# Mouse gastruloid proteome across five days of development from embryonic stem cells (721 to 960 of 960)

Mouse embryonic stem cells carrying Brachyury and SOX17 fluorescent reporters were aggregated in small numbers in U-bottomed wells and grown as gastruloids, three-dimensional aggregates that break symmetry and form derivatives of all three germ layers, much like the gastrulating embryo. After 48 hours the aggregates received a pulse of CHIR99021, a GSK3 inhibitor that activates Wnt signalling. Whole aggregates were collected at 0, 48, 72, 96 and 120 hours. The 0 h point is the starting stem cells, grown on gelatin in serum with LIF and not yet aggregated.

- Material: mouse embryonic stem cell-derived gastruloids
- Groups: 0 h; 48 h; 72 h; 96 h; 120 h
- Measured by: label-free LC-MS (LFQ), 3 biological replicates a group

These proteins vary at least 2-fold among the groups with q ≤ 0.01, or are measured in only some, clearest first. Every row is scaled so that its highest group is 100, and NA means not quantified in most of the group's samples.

gene,accession,0 h,48 h,72 h,96 h,120 h
Tmem43,Q9DBS1,45,80,63,88,100
Ndufs8,Q8K3J1,76,48,59,87,100
Cers2,Q924Z4,67,38,53,75,100
Oxnad1,Q8VE38,100,61,52,45,43
Npc1,O35604,38,83,100,71,53
Ift27,Q9D0P8,NA,40,68,100,90
Vezf1,Q9Z162,64,39,69,74,100
Racgap1,Q9WVM1,91,100,61,49,61
Oxa1l,Q8BGA9,32,49,73,100,75
Focad,A2AKG8,63,48,61,91,100
Fech,P22315,91,100,63,41,NA
Ddx50,Q99MJ9,100,49,62,62,88
Phgdh,Q61753,85,44,71,100,90
Phf11,A6H5X4,100,46,NA,NA,NA
Odc1,P00860,NA,100,91,66,38
Fgf8,P37237,NA,NA,38,88,100
Srfbp1,Q9CZ91,68,100,83,54,42
Snx9,Q91VH2,53,39,74,91,100
As3mt,Q91WU5,100,52,49,41,36
Psmb10,O35955,NA,100,46,46,NA
Dhrs4,Q99LB2,40,51,58,90,100
Slc27a3,O88561,35,58,98,100,90
Llph,Q9D945,81,37,73,100,92
Nova2,A0A1W2P872,100,52,48,43,45
Tfdp1,Q08639,46,100,100,76,88
Cotl1,Q9CQI6,100,51,46,65,93
Cenpv,Q9CXS4,100,51,46,51,45
Otud5,Q3U2S4,38,100,66,73,62
Ebp,P70245,NA,40,85,100,70
Elp6,Q8BK75,40,68,65,100,79
Homer3,Q99JP6,35,NA,NA,NA,100
Vapa,Q9WV55,100,73,70,40,43
Fxyd6,Q9D164,100,NA,NA,NA,46
Lmtk2,Q3TYD6,100,75,45,43,NA
Pgrmc1,O55022,47,100,79,79,93
Rcn3,Q8BH97,100,39,49,48,69
Cisd2,Q9CQB5,38,34,37,75,100
Triml2,B2M0R4,100,47,NA,NA,NA
Fzd7,Q61090,NA,100,47,NA,78
H2ac20/Hist2h2aa1,Q64523,49,51,49,40,100
Acp6,Q8BP40,99,100,49,51,57
Stxbp4,Q9WV89,NA,NA,NA,48,100
Pym1,Q8CHP5,67,100,58,49,42
Cask,O70589,39,NA,52,100,87
Znf710/Znf366,Q3U288,100,NA,NA,NA,35
Mreg,Q6NVG5,100,47,NA,NA,NA
Epcam,Q99JW5,50,100,73,46,34
Sigmar1,O55242,59,100,64,50,54
Psmf1,Q8BHL8,49,79,91,100,82
Ears2,Q9CXJ1,100,47,55,45,58
Mical1,Q8VDP3,100,66,45,51,85
Ttc39b,Q8BYY4,100,66,60,46,66
Dcaf7,P61963,48,62,64,74,100
Zfp1005,A2AU83,NA,99,100,54,46
Slc12a9,Q99MR3,41,46,58,73,100
Lsm6,P62313,39,51,57,100,97
Tars2,Q3UQ84,100,49,58,68,80
Sdf2,Q9DCT5,39,78,97,100,66
Eri3,Q8C460,100,39,51,51,62
E2f4,Q8R0K9,44,100,83,69,53
Aif1l,Q9EQX4,NA,48,93,100,87
Ndufaf4,Q9D1H6,46,41,55,100,NA
Nagk,Q9QZ08,100,49,48,52,48
Cdca7l,Q922M5,48,50,67,91,100
Med24,Q99K74,49,72,82,75,100
Clcc1,Q99LI2,NA,39,65,89,100
Gng5,Q80SZ7,48,52,58,69,100
Uri1,Q3TLD5,100,62,54,50,52
Actr1b,Q8R5C5,51,49,56,82,100
Resf1,Q5DTW7,67,100,44,37,34
Znf280c,Q6P3Y5,48,61,100,90,87
Prkar2b,P31324,NA,NA,42,57,100
Ppig,A2AR02,92,49,100,93,96
Tbcc,Q8VCN9,70,45,53,81,100
Sap30,O88574,100,68,62,47,67
Rab1b,Q9D1G1,47,86,100,88,78
Flot2,Q60634,100,43,41,38,40
DSCC1,Q14AI0,50,93,95,95,100
Casp3,P70677,41,73,73,100,96
Ppp2r2d,Q925E7,68,100,80,51,48
Renbp,P82343,100,36,82,67,65
Pak4,Q8BTW9,100,62,50,50,66
Phkb,Q7TSH2,57,37,50,79,100
Wdr37,Q8CBE3,50,59,47,76,100
Fam25a,Q8CF02,100,61,40,NA,NA
Pla2g15,Q8VEB4,100,50,70,87,92
Epb41,P48193,52,50,54,62,100
Sco2,Q8VCL2,48,91,88,100,67
Rab34,Q64008,38,41,76,79,100
Jmjd1c,Q69ZK6,62,100,85,71,48
Etv6,P97360,49,100,55,88,99
Ehmt2,Q9Z148,44,45,44,56,100
Cgn,P59242,98,100,73,55,48
Ap3s1,Q9DCR2,48,100,68,89,74
Hddc2,Q3SXD3,61,45,60,88,100
Gca,Q8VC88,46,100,59,47,47
Spg7,Q3ULF4,100,80,47,43,64
Isoc2a,P85094,100,NA,NA,NA,42
Msh3,E9QPY6,44,84,91,86,100
Plin3,Q9DBG5,85,100,80,70,48
Lin28b,Q45KJ6,40,45,65,70,100
Pacs1,Q8K212,46,57,54,64,100
C2cd5,Q7TPS5,100,46,NA,NA,43
Pcdh1,Q8CFX3,NA,100,44,59,38
Slc39a10,Q6P5F6,39,100,79,93,88
Slc4a7,Q8BTY2,100,46,63,62,80
Cox6b1,P56391,100,69,74,75,50
Ergic2,Q9CR89,76,100,81,40,72
Galnt1,O08912,59,44,57,100,95
Ndrg3,Q9QYF9,59,46,53,94,100
Hm13,Q9D8V0,43,68,95,100,84
Csrp1,P97315,100,49,58,56,86
Txnrd3,Q99MD6,46,72,72,77,100
Smyd3,Q9CWR2,94,44,60,100,88
Eps8l2,Q99K30,100,NA,40,55,46
Phc1,Q64028,90,100,99,73,49
Dock1,Q8BUR4,51,NA,46,88,100
Nusap1,Q9ERH4,100,76,44,42,54
Srek1,Q8BZX4,98,50,80,78,100
Vrtn,Q3SYK4,NA,57,95,100,49
Lef1,P27782,46,89,93,100,92
Nipsnap2,O55126,100,44,43,66,60
Ift74,Q8BKE9,48,NA,53,79,100
Znf451,Q8C0P7,100,71,58,NA,45
Gpx4,O70325,44,100,84,67,77
Sephs2,P97364,46,86,92,100,100
Galm,Q8K157,100,66,NA,49,52
RO60,O08848,49,72,76,86,100
Znf771,Q8BJ90,40,63,100,79,65
Fam136a,Q9CR98,93,100,76,74,50
Scamp1,Q8K021,58,44,52,75,100
Map1b,P14873,50,76,63,69,100
Zyg11b,Q3UFS0,44,86,100,76,83
Anpep,P97449,100,82,66,40,NA
Mtarc2,Q922Q1,63,47,64,73,100
Chmp2a,Q9DB34,100,54,48,40,47
Trp53i11,Q4QQM4,46,100,45,38,66
Mcat,Q8R3F5,100,49,49,44,49
Rybp,Q8CCI5,100,90,66,52,49
Spdl1,Q923A2,100,81,59,65,48
Anapc13,Q8R034,NA,NA,NA,45,100
N4bp2,F8VQG7,76,50,59,75,100
Plin2,P43883,45,NA,NA,NA,100
Esrp1,Q3US41,NA,100,69,60,47
Pus10,Q9D3U0,59,47,57,87,100
Zfp930,F6YAM1,NA,81,100,NA,41
Erlin1,Q91X78,100,44,46,NA,NA
Zfp41,Q02526,NA,NA,48,48,100
Znf568,E9PYI1,100,70,66,72,45
Stk17b,Q8BG48,NA,100,68,NA,45
Ppp4r3b,Q922R5,48,98,97,93,100
Hook1,Q8BIL5,74,100,68,47,43
Mafg,O54790,45,100,83,58,67
Shprh,Q7TPQ3,93,58,46,58,100
Tor3a,Q9ER38,46,74,65,100,82
Stx3,Q64704,47,77,100,66,NA
Aars2,Q14CH7,100,49,58,70,86
Praf2,Q9JIG8,100,45,48,59,68
Hltf,Q6PCN7,67,100,58,45,NA
Kctd5,Q8VC57,100,86,66,54,48
Cpped1,Q8BFS6,63,44,71,100,97
Scly,Q9JLI6,48,60,86,100,80
Cdk6,Q64261,48,NA,47,54,100
Dock11,A2AF47,NA,NA,43,100,86
Palm,Q9Z0P4,NA,NA,48,79,100
Polr2h,Q923G2,71,100,68,54,49
Arhgef7,A0A0R4J0X8,60,50,74,85,100
Dlgap4,B1AZP2,61,49,58,78,100
Acadsb,Q9DBL1,100,66,47,59,54
Sil1,Q9EPK6,100,45,52,NA,57
Dhcr24,Q8VCH6,50,82,100,75,72
Ogfod3,Q9D136,54,48,56,100,82
Rplp2,P99027,73,100,79,61,45
Bdh1,Q80XN0,100,47,48,82,93
Glb1,P23780,100,46,46,53,61
Lemd3,Q9WU40,70,92,100,79,49
Gm17067,E9Q6S4,100,48,NA,NA,NA
Plcb4,V9GXQ9,82,44,56,100,72
Rnf113a2,Q14B01,100,49,65,77,85
Custos,Q3UY34,42,86,100,94,70
Dph1,Q5NCQ5,45,45,58,NA,100
Recql5,Q8VID5,100,44,60,59,61
Gstz1,Q9WVL0,70,48,62,95,100
Zscan21,Q07231,100,79,66,45,52
Tpd52l1,O54818,75,58,100,90,47
Irf2bp1,Q8R3Y8,49,51,86,93,100
Ppil4,Q9CXG3,74,75,100,68,46
Rab8b,P61028,42,47,46,60,100
Polb,Q8K409,63,43,52,76,100
Hras,Q61411,42,100,NA,53,46
Pls1,Q3V0K9,100,82,69,47,NA
Capn1,O35350,100,55,53,63,50
Cdk5,P49615,87,50,70,86,100
Kdm4c,Q8VCD7,100,74,61,55,46
Hif1an,Q8BLR9,50,76,61,66,100
Sp1,O89090,82,100,79,47,55
Cep170,Q6A065,49,68,74,100,96
Odf2,A3KGV1,66,100,66,50,42
Myl1/Myl3,P05977,48,100,79,52,69
Dtx3l,Q3UIR3,NA,100,53,46,44
Nfxl1,E9Q8I7,72,45,100,81,61
Rps6ka6,Q7TPS0,NA,100,47,54,NA
Zrsr2-ps1,Q64707,100,NA,48,50,55
Slc7a6,Q8BGK6,100,55,45,NA,NA
Tmem14c,Q9CQN6,99,100,76,46,73
Apmap,Q9D7N9,75,56,49,74,100
Vcf1,A2A6P4,100,78,83,71,45
Sptbn2,Q68FG2,100,64,57,49,84
Pgs1,Q8BHF7,100,62,63,66,50
Pter,Q60866,52,NA,45,55,100
Atp5pf,P97450,79,100,95,74,48
Tbcel,Q8C5W3,55,100,52,NA,49
Grpel2,O88396,100,65,74,49,58
Gbp3,Q61107,NA,100,45,NA,NA
Rlf,E9Q532,48,NA,54,55,100
Cyb5b,Q9CQX2,59,100,76,52,49
Adgrl2,Q8JZZ7,NA,NA,45,73,100
Src,P05480,91,NA,50,60,100
Bbc3,Q99ML1,48,100,NA,NA,NA
Cntfr,O88507,NA,NA,58,100,47
Pask,Q8CEE6,68,49,65,73,100
Cdh2,P15116,NA,NA,NA,57,100
Sipa1l2,Q80TE4,100,56,NA,48,60
Vkorc1l1,Q6TEK5,100,72,70,50,69
Vps37c,Q8R105,49,79,NA,100,92
Arglu1,Q3UL36,100,49,64,60,80
Bid,P70444,82,100,85,55,49
Znf385a,Q8VD12,NA,NA,48,58,100
Mrc2,Q64449,NA,NA,47,100,64
Lars2,Q8VDC0,71,NA,48,100,72
Chka,O54804,50,100,76,50,64
Mvb12a,Q78HU3,48,100,77,87,72
Itm2a,Q61500,NA,48,NA,50,100
Pde4d,Q01063,93,85,91,100,NA
Zfp292,Q9Z2U2,100,NA,NA,NA,88
Abhd4,Q8VD66,NA,87,NA,100,NA
Tut7,Q5BLK4,100,NA,NA,96,93
Garre1,Q8C5X1,100,100,NA,NA,NA
Lire1,P11260,100,NA,NA,NA,NA
Aldh1a2,Q62148,NA,NA,NA,NA,100